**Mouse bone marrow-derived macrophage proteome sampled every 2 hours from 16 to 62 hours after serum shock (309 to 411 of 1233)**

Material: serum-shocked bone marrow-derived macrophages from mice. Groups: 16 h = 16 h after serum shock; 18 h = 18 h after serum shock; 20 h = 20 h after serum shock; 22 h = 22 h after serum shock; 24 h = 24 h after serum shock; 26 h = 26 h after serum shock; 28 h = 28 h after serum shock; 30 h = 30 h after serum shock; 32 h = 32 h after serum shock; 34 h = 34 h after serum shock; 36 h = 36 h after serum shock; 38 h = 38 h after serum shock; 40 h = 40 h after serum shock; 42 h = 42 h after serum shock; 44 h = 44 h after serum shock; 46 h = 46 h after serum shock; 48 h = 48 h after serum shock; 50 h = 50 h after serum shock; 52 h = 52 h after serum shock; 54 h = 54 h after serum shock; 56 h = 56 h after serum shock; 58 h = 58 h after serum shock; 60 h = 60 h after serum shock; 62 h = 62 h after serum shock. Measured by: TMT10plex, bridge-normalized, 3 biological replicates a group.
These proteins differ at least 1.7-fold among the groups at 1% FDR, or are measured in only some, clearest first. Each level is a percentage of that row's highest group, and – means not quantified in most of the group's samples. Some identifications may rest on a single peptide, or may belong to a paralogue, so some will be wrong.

gene,description,16 h,18 h,20 h,22 h,24 h,26 h,28 h,30 h,32 h,34 h,36 h,38 h,40 h,42 h,44 h,46 h,48 h,50 h,52 h,54 h,56 h,58 h,60 h,62 h
Raet1d,Retinoic acid early-inducible protein 1-delta,83,99,96,94,100,82,75,89,83,79,67,74,52,44,61,45,41,44,33,31,26,22,30,33
Plod3,Multifunctional procollagen lysine hydroxylase and glycosyltransferase LH3,100,84,93,95,81,83,70,74,65,78,59,63,54,57,58,56,51,58,55,47,53,56,52,54
Rbpms,RNA-binding protein with multiple splicing,36,30,38,45,31,35,28,39,27,18,33,41,44,58,47,56,–,51,83,92,54,82,100,96
Isg20,Interferon-stimulated gene 20 kDa protein,100,52,65,44,50,41,46,–,40,45,37,40,31,–,25,–,25,24,19,–,23,23,–,24
Cenph,Centromere protein H,86,96,100,90,95,92,79,80,87,77,65,57,65,52,55,49,50,51,44,48,47,54,53,41
Inf2,Inverted formin-2,100,94,90,95,89,86,76,70,81,74,80,70,64,62,70,61,62,56,49,54,54,55,47,47
Smim19,Small integral membrane protein 19,61,–,–,–,–,–,–,65,–,25,–,–,–,75,–,82,–,–,–,83,41,7,100,–
Dhx58,ATP-dependent RNA helicase DHX58,100,71,72,80,77,71,72,72,65,64,66,55,52,46,55,52,49,52,41,45,40,42,45,42
Nrp2,Neuropilin-2,100,99,96,89,78,70,67,68,65,63,62,63,59,58,63,55,57,60,59,59,59,61,58,60
Bysl,Bystin,100,93,93,93,88,62,74,71,70,71,58,64,51,58,58,43,61,59,55,52,56,67,47,53
Fgl2,Fibroleukin,33,34,36,27,31,30,40,41,33,38,40,48,37,40,48,51,50,73,54,50,75,53,100,78
Fap,Prolyl endopeptidase FAP,36,39,40,45,35,37,42,41,39,–,38,39,40,55,49,63,81,60,73,73,77,72,83,100
Adgre5,Adhesion G protein-coupled receptor E5,51,51,49,46,45,58,72,70,83,86,72,85,80,80,77,84,79,88,94,97,96,100,89,84
Txndc9,Thioredoxin domain-containing protein 9,93,100,93,83,77,68,67,57,63,58,49,52,48,42,45,41,55,46,48,45,49,48,46,51
Npc2,NPC intracellular cholesterol transporter 2,43,45,46,43,48,43,48,43,44,47,60,49,73,53,55,64,59,71,78,81,77,64,100,95
Phyhd1,Phytanoyl-CoA dioxygenase domain-containing protein 1,54,52,58,53,58,55,57,61,64,69,65,65,74,79,79,79,82,82,93,87,89,83,100,92
Nop14,Nucleolar protein 14,76,100,83,82,75,79,68,68,72,65,64,62,57,51,50,52,52,52,57,47,52,54,50,49
Tst,Thiosulfate sulfurtransferase,34,32,43,31,37,38,37,41,38,39,39,36,41,51,53,53,71,49,52,51,62,100,79,65
Gba1,Lysosomal acid glucosylceramidase,52,48,48,56,46,53,43,50,43,49,46,50,51,59,54,57,62,61,69,73,72,71,93,100
Cln5,Bis(monoacylglycero)phosphate synthase CLN5,42,46,47,44,43,42,47,45,48,52,49,45,48,55,50,55,73,69,75,78,90,82,86,100
Flot1,Flotillin-1,54,59,54,56,60,66,69,67,67,63,75,73,78,85,79,89,81,87,89,93,90,81,97,100
Cd1d1,Antigen-presenting glycoprotein CD1d1,44,54,47,43,43,49,47,44,49,55,52,44,52,66,61,57,69,60,84,91,100,98,98,98
Piezo1,Piezo-type mechanosensitive ion channel component 1,100,90,96,89,81,77,79,74,75,71,70,60,58,59,60,50,53,51,50,47,57,58,35,42
Peak1,Inactive tyrosine-protein kinase PEAK1,98,100,81,88,79,81,70,72,64,64,65,64,57,53,57,52,55,56,49,48,46,45,47,47
Vsir,V-set immunoregulatory receptor,39,41,38,37,40,53,56,57,53,55,71,44,79,79,73,78,93,65,75,81,80,77,100,77
Oasl1,2'-5'-oligoadenylate synthase-like protein 1,100,70,69,62,67,62,66,72,64,65,56,56,45,43,50,50,43,51,32,38,35,39,40,39
Ifi47,GTP-binding protein,100,79,82,90,80,88,56,56,61,59,52,53,50,44,46,41,46,50,43,36,45,47,51,54
Vdac1,Non-selective voltage-gated ion channel VDAC1,35,32,30,37,35,49,35,37,35,32,44,46,48,49,52,56,46,51,52,56,57,50,86,100
Pbxip1,Pre-B-cell leukemia transcription factor-interacting protein 1,85,88,100,85,68,81,62,66,62,57,53,53,47,–,45,45,30,41,39,–,41,45,55,37
Slc15a4,Solute carrier family 15 member 4,45,41,51,50,50,52,47,49,48,57,59,56,62,70,76,70,84,91,82,81,90,92,76,100
Hpf1,Histone PARylation factor 1,93,94,99,92,100,92,86,89,90,84,81,77,71,67,65,64,67,63,57,60,57,60,56,52
Rbpj,Recombining binding protein suppressor of hairless,100,93,92,88,87,79,81,80,75,78,75,64,71,65,65,58,62,58,53,49,52,55,53,53
Nob1,RNA-binding protein NOB1,100,96,92,86,85,75,66,61,64,64,67,61,56,61,60,54,54,50,55,56,57,59,53,58
Fanci,Fanconi anemia group I protein homolog,69,92,100,87,86,86,83,87,91,90,77,85,86,71,40,60,55,47,49,48,41,42,27,30
Cat,Catalase,99,100,87,95,94,87,85,78,84,73,79,84,69,62,58,62,57,59,49,60,50,51,62,66
Ctsz,Cathepsin Z,38,44,48,41,40,45,48,43,45,53,52,41,49,49,60,63,57,59,66,79,77,62,100,76
Prim1,DNA primase small subunit,81,93,100,96,96,92,95,87,98,78,80,93,88,76,63,80,62,57,62,64,53,55,45,49
Tyms,Thymidylate synthase,67,90,100,74,51,71,72,57,–,38,42,–,40,34,27,34,27,–,30,28,26,16,20,–
Ddx27,Probable ATP-dependent RNA helicase DDX27,92,100,94,96,81,82,76,73,73,66,68,67,63,56,62,58,63,59,60,55,57,58,59,60
Pimreg,Protein PIMREG,–,66,89,–,84,100,88,–,88,87,57,60,41,–,18,–,–,14,16,–,11,15,–,–
Dhrs3,Short-chain dehydrogenase/reductase 3,34,39,37,35,43,41,51,49,46,50,67,62,57,78,60,67,85,66,91,89,100,93,95,95
Ctla2b,Protein CTLA-2-beta,80,58,100,61,50,42,39,40,36,–,29,31,30,25,27,25,32,31,26,30,35,22,29,29
Lpin1,Phosphatidate phosphatase LPIN1,37,37,44,42,46,45,57,55,57,59,83,66,84,81,72,71,96,80,93,100,90,76,79,86
Tecpr1,Tectonin beta-propeller repeat-containing protein 1,55,44,52,53,56,56,71,68,73,75,82,71,79,92,86,87,100,88,86,85,98,100,76,89
Znf704,Zinc finger protein 704,28,37,29,–,51,54,56,–,61,66,85,77,94,–,–,–,100,86,–,–,–,80,–,78
Lrrc57,Leucine-rich repeat-containing protein 57,56,57,62,57,59,62,69,67,67,76,75,73,81,90,81,84,96,91,88,93,97,90,89,100
Larp4,La-related protein 4,88,100,85,96,73,78,56,53,54,50,49,51,47,45,46,48,50,45,55,51,50,55,51,56
Sqstm1,Sequestosome-1,98,100,69,71,62,55,49,45,41,42,46,43,42,38,37,40,42,38,35,38,33,35,38,42
Rad18,E3 ubiquitin-protein ligase RAD18,80,89,95,96,96,95,86,79,100,76,80,94,76,58,54,45,67,84,43,51,36,50,44,39
Tnip3,TNFAIP3-interacting protein 3,100,95,68,70,46,48,–,–,–,34,–,–,20,–,–,–,21,–,22,–,21,–,–,–
Nolc1,Nucleolar and coiled-body phosphoprotein 1,95,99,79,100,81,77,67,67,65,47,60,58,54,50,52,53,50,47,49,50,46,47,50,47
Trp53inp1,Tumor protein p53-inducible nuclear protein 1,20,–,–,27,–,43,55,68,79,–,65,100,83,78,97,90,61,86,–,89,–,51,85,75
Pola1,DNA polymerase alpha catalytic subunit,87,96,100,99,89,96,86,85,89,79,77,74,82,66,55,70,65,59,54,54,52,53,40,43
Dsn1,Kinetochore-associated protein DSN1 homolog,70,91,94,95,100,100,80,87,98,79,73,89,77,56,57,59,58,49,37,42,36,39,31,43
Gpsm2,G-protein-signaling modulator 2,73,84,83,76,100,82,78,–,88,79,64,81,66,–,36,–,47,41,31,–,38,39,–,28
Chtf18,Chromosome transmission fidelity protein 18 homolog,79,84,93,100,85,74,74,79,72,69,74,75,71,66,52,60,50,50,48,57,48,52,39,49
Tjp2,Tight junction protein 2,86,100,87,89,87,81,82,77,77,64,71,65,58,54,63,58,62,58,49,49,52,45,58,47
Hbp1,HMG box-containing protein 1,37,44,51,67,73,89,90,89,88,–,100,87,95,91,77,89,74,78,81,85,76,66,66,61
Smyd2,N-lysine methyltransferase SMYD2,93,100,88,88,83,88,64,63,74,67,48,53,54,47,51,50,50,46,50,46,44,52,36,41
Ehhadh,Peroxisomal bifunctional enzyme,84,82,86,92,100,92,74,80,86,82,73,65,73,65,63,65,54,50,46,49,44,51,55,45
Cdc123,Translation initiation factor eIF2 assembly protein,90,100,94,93,87,86,74,66,81,68,74,65,63,61,63,53,64,54,62,67,59,58,53,49
Ctnna1,Catenin alpha-1,87,100,91,79,76,66,61,60,62,57,58,58,52,56,57,51,57,52,59,56,60,56,57,50
Tlr9,Toll-like receptor 9,59,39,50,45,47,47,57,58,55,62,61,56,66,72,84,64,84,95,89,82,100,89,89,98
Bst2,Bone marrow stromal antigen 2,100,88,70,93,63,56,60,56,53,44,40,48,35,34,31,35,28,32,33,32,31,35,36,46
Prdx3,"Thioredoxin-dependent peroxide reductase, mitochondrial",47,39,38,47,41,56,38,44,37,40,46,47,50,61,53,71,69,68,73,77,72,69,100,87
Ube2t,Ubiquitin-conjugating enzyme E2 T,–,–,–,100,91,85,62,–,60,–,51,48,39,–,23,–,15,24,–,–,–,–,–,–
Setd7,Histone-lysine N-methyltransferase SETD7,50,58,52,48,57,53,66,69,66,74,85,76,77,87,86,88,91,82,92,85,85,81,100,84
Ctsl,Procathepsin L,100,95,79,90,82,77,64,57,56,57,58,55,52,48,57,48,44,47,39,43,38,37,50,46
Flot2,Flotillin-2,50,58,52,54,60,59,67,64,67,63,68,77,73,82,80,78,81,86,91,91,83,82,95,100
Slc9a7,Sodium/hydrogen exchanger 7,49,43,42,47,43,46,60,64,54,55,67,57,69,91,81,83,100,82,95,93,96,91,56,83
Usp10,Ubiquitin carboxyl-terminal hydrolase 10,100,96,95,97,85,81,75,80,78,65,68,71,65,57,58,59,60,54,57,57,56,54,56,56
Dnajc28,DnaJ homolog subfamily C member 28,37,42,44,45,54,55,62,69,62,57,64,74,68,83,74,82,–,84,76,79,72,59,100,75
Arsb,Arylsulfatase B,46,45,39,43,44,46,42,48,46,44,46,52,52,58,55,69,71,70,68,80,70,74,92,100
Churc1,Protein Churchill,61,85,100,75,48,59,60,43,52,52,47,36,–,38,24,38,–,32,35,45,35,33,44,38
Rnf167,E3 ubiquitin-protein ligase RNF167,44,45,42,44,49,51,–,55,–,62,–,–,68,77,76,74,81,–,100,94,98,95,97,84
Prim2,DNA primase large subunit,82,78,100,87,88,90,81,80,79,87,73,82,76,74,56,68,60,54,61,67,58,58,40,48
Phf11,PHD finger protein 11,100,64,49,70,54,56,39,50,51,56,53,47,50,31,47,28,38,38,31,41,27,32,25,52
Atad5,ATPase family AAA domain-containing protein 5,74,100,95,90,76,78,67,69,75,47,52,58,57,55,37,39,33,42,40,40,32,45,24,25
Rell1,RELT-like protein 1,48,55,50,59,61,59,74,79,74,73,75,77,81,90,86,100,88,89,99,90,89,92,92,91
P2rx7,P2X purinoceptor 7,53,55,52,54,59,58,66,64,64,62,72,66,75,75,68,74,87,74,88,88,89,82,96,100
Arid3a,AT-rich interactive domain-containing protein 3A,47,52,49,47,44,54,54,44,50,62,67,57,69,77,68,74,77,80,91,92,98,80,90,100
Slc4a7,Sodium bicarbonate cotransporter 3,100,80,85,79,76,63,72,59,61,63,62,57,52,52,55,51,55,63,43,40,41,41,38,39
Far1,Fatty acyl-CoA reductase 1,93,95,100,87,88,72,86,79,84,80,60,65,56,58,49,52,50,45,49,51,48,53,40,43
Kif2b,Kinesin-like protein KIF2B,36,–,–,–,–,73,–,100,–,70,73,–,–,62,53,46,–,–,–,34,26,26,19,–
Psap,Prosaposin,29,40,44,35,36,49,56,47,53,53,55,59,55,60,52,60,61,63,71,100,83,87,83,82
Arhgap11a,Rho GTPase-activating protein 11A,55,76,93,77,82,88,77,75,100,85,66,57,55,–,43,40,59,50,36,–,43,46,28,30
Tlr3,Toll-like receptor 3,51,47,49,57,49,51,52,54,52,55,57,59,55,59,65,66,72,77,70,73,71,71,92,100
Map7d1,MAP7 domain-containing protein 1,87,100,90,86,85,77,71,75,68,65,67,72,61,58,59,61,60,58,55,55,51,52,57,63
Gbgt1,"Globoside alpha-1,3-N-acetylgalactosaminyltransferase 1",–,–,–,13,–,–,–,17,–,–,–,–,–,46,7,100,–,–,27,45,29,–,53,–
Ftsj3,pre-rRNA 2'-O-ribose RNA methyltransferase FTSJ3,100,91,79,86,73,78,57,57,51,47,54,51,50,52,51,49,50,49,52,52,48,46,51,50
Tgtp1,T-cell-specific guanine nucleotide triphosphate-binding protein 1,100,61,71,60,62,53,61,68,56,56,46,54,49,35,47,36,38,43,28,37,40,41,31,33
Sorl1,Sortilin-related receptor,36,42,43,31,37,34,35,37,35,–,35,52,46,56,70,62,75,80,83,79,75,52,100,68
Rgs18,Regulator of G-protein signaling 18,100,99,89,78,86,78,75,73,75,68,61,69,58,46,52,53,49,60,45,49,43,50,52,56
Lnpep,Leucyl-cystinyl aminopeptidase,57,54,50,53,56,56,55,64,53,56,62,60,71,77,71,65,74,80,92,81,90,90,91,100
Ube2e1,Ubiquitin-conjugating enzyme E2 E1,100,96,100,97,82,82,86,76,76,78,74,63,57,70,66,64,65,55,64,59,60,62,47,43
Neil2,Endonuclease 8-like 2,52,34,36,52,44,39,55,67,56,–,71,58,66,100,77,98,80,71,77,98,93,80,95,78
Tfdp1,Transcription factor Dp-1,88,100,88,82,70,72,61,53,54,55,54,55,55,44,52,53,52,49,61,51,50,45,49,44
Phldb1,Pleckstrin homology-like domain family B member 1,99,87,100,93,82,69,74,68,61,75,57,56,48,57,57,60,49,46,49,50,46,44,51,40
Mphosph10,U3 small nucleolar ribonucleoprotein protein MPP10,100,99,90,96,84,81,68,69,72,67,67,64,57,58,55,62,64,56,59,57,57,57,60,61
Dnase2,Deoxyribonuclease-2-alpha,51,52,52,48,51,54,54,55,53,63,64,56,60,64,65,64,68,70,87,87,88,83,91,100
Slc26a11,Sodium-independent sulfate anion transporter,36,34,39,37,31,46,47,54,51,60,54,50,61,71,77,72,79,80,86,79,95,100,68,86
Pilra,Paired immunoglobulin-like type 2 receptor alpha,82,74,82,100,68,62,67,67,59,62,45,50,–,46,36,39,–,38,32,42,31,28,36,26
Slc9a9,Sodium/hydrogen exchanger 9,39,41,46,45,47,45,45,49,48,57,53,61,61,64,61,73,68,58,72,63,78,83,76,100